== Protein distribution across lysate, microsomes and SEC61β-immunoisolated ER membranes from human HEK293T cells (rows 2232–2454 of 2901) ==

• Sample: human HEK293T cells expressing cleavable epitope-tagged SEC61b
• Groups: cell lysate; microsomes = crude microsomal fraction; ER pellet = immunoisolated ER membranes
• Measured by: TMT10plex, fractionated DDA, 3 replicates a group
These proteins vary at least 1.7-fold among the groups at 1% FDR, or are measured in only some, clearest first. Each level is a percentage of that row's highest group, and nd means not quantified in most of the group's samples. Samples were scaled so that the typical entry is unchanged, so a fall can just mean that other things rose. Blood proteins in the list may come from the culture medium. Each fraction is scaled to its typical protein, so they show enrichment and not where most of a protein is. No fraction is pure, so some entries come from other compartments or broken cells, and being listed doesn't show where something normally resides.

gene	cell lysate	microsomes	ER pellet
SNX7	100	87	49
KIF23	100	50	45
TXNDC17	100	63	42
MRPL50	100	48	45
EIF5	100	71	46
VTA1	100	56	46
MRPL23	78	43	100
HNRNPR	50	100	43
TK1	100	78	50
ZFP91	40	100	58
POLR2H	100	100	49
SDHB	100	48	79
ANAPC10	73	100	48
ATF7IP	100	40	54
HNRNPUL1	42	100	43
NHLRC2	100	66	45
PRDX2	100	94	40
FBXW11	42	75	100
ANP32D	100	60	39
N4BP1	46	41	100
XPO5	100	66	50
TMOD3	44	100	48
RBM19	69	100	40
NECAP1	100	54	42
SUPT6H	100	56	45
MRI1	100	64	47
NISCH	61	100	44
TTI1	100	72	45
MCAM	41	72	100
SASS6	100	69	49
DTNBP1	57	46	100
CRYZ	100	50	72
PAPSS1	100	51	46
ZNF585B	46	98	100
GGA1	49	50	100
MAGED1	47	100	62
SNAPC2	79	47	100
SNRNP200	49	100	48
ATG2A	47	100	86
TRIM44	100	61	41
CEP72	45	100	47
CHAMP1	100	45	43
TSR3	67	100	43
TERF2	100	62	50
PARD6G	41	47	100
AKAP17A	45	100	46
ZNF512	41	100	70
MORC3	100	46	90
ALG13	48	100	80
EIF3G	100	81	47
MCU	100	48	99
SMARCE1	48	100	48
MICOS13	100	46	41
NUDT12	42	60	100
ZFR	50	100	43
PSMA5	59	100	43
MRPL49	100	44	39
NAXE	64	48	100
CCDC25	100	65	46
CPOX	100	51	65
TNRC18	100	97	51
PPP2R5C	63	48	100
TAGLN2	100	58	45
POLD3	100	60	50
LAMP1	49	100	52
ORC2	100	72	41
AAK1	57	43	100
LIMA1	48	100	65
OSBPL11	49	51	100
PA2G4	100	96	45
USF2	100	43	60
MYO1E	49	100	52
GHITM	100	41	64
EBF3	47	46	100
PALB2	46	84	100
CCNH	100	46	50
GORASP1	50	100	47
EYA3	100	44	85
RIOK2	100	71	45
GRK3	100	50	46
NUP58	68	43	100
IK	91	100	49
EIF3M	53	51	100
GFM1	100	49	47
PDP1	100	44	79
EEF1D	100	84	42
SENP7	42	69	100
UBR1	55	48	100
ERC1	100	65	46
TOP2A	100	43	44
OGA	100	61	51
KMT2C	91	100	42
RSRC2	100	58	49
EPRS1	62	100	46
TXN	100	59	43
LUC7L3	100	45	44
NUDCD2	100	51	43
PPP4R1	71	49	100
PIN4	84	100	44
HOMER1	100	48	42
ECE1	45	100	93
DTYMK	100	50	52
PGM2L1	100	78	48
IDH3A	41	50	100
SNX3	100	100	52
ZXDC	41	100	85
NHP2	46	100	64
CTPS1	100	59	46
EXOSC7	50	67	100
TM9SF1	47	72	100
LAMP2	47	100	74
CEP295	49	100	80
RRBP1	42	100	60
RTCB	100	87	48
RRP8	41	100	41
IPO4	100	57	44
CCDC138	48	90	100
ALAS1	100	42	74
SART1	72	100	43
RPAP2	82	100	48
PPFIBP1	100	84	46
PCDH9	42	64	100
STX3	48	100	45
TOP1MT	100	92	44
RCC1	100	73	49
EIF2S3	100	76	44
MRTFB	100	55	46
BAG4	100	44	46
UBE2I	61	46	100
HMCES	100	70	47
MIS12	62	100	47
PUM2	50	100	52
SF3A3	92	100	49
CDC123	44	47	100
LATS1	100	58	44
MOB1B	60	49	100
MCM6	100	72	48
TFE3	47	42	100
PSMB2	52	100	54
E4F1	47	78	100
IRF2BP2	100	52	90
VTI1B	52	100	95
C7orf25	68	100	42
ZHX2	100	47	67
ENAH	100	73	43
UBTF	100	44	56
PPP3CA	100	69	47
CDC5L	45	100	59
TIMM50	93	49	100
EPS8	65	53	100
GALK1	100	51	43
NCAPG	100	69	44
PSME3IP1	52	43	100
MCM4	100	74	50
EEF1B2	100	89	44
RGS19	65	100	46
SNX1	100	83	49
PARD6B	49	63	100
SAP30BP	100	69	51
DARS1	58	100	47
KLC1	100	72	49
DLG5	47	54	100
ANKFY1	100	80	45
B3GAT3	43	100	95
DPCD	100	63	47
ERBB2	44	65	100
COX7A2	100	44	42
KIF3B	84	100	51
SLC7A6OS	100	53	49
SF3B3	51	100	48
CCT5	61	100	48
TP53BP1	100	52	56
SCAMP4	49	100	50
OSBPL3	50	75	100
RO60	100	77	47
RRP12	45	100	49
MICAL1	49	44	100
SPATS2L	50	100	44
CDKN2AIP	100	58	48
GRHPR	84	51	100
MPST	100	56	52
CTSB	48	78	100
ANXA2	86	100	44
MTFR2	98	46	100
SIN3A	100	83	52
ZMYM3	100	56	47
LSM2	100	92	43
WWP2	48	100	67
ARID3A	100	43	84
ANP32E	100	45	66
MAGED2	96	100	48
KDM3A	45	57	100
TMEM237	42	61	100
TGS1	97	100	47
SUPT5H	100	55	55
DCXR	100	44	60
SRPK1	48	100	51
DKC1	47	100	52
MRPL48	100	50	63
CENPF	100	50	90
ASCC3	99	100	51
KLHL9	48	100	90
SPTY2D1	72	100	43
CEP350	49	100	78
CIRBP	44	100	71
FCHO2	100	65	53
CWC25	46	100	52
ARL13B	47	100	54
CLEC16A	59	100	49
UBE2V1	100	66	48
TRPS1	67	100	44
NAT10	57	100	46
TLE3	88	51	100
FERMT2	100	70	47
EDC3	51	100	53
GSS	100	57	43
SEPTIN6	100	82	48
AP1G1	72	100	48
MRPL13	46	58	100
BUD31	43	100	53
ZC3H13	100	64	49
ALDH6A1	100	54	61
GCC1	100	70	52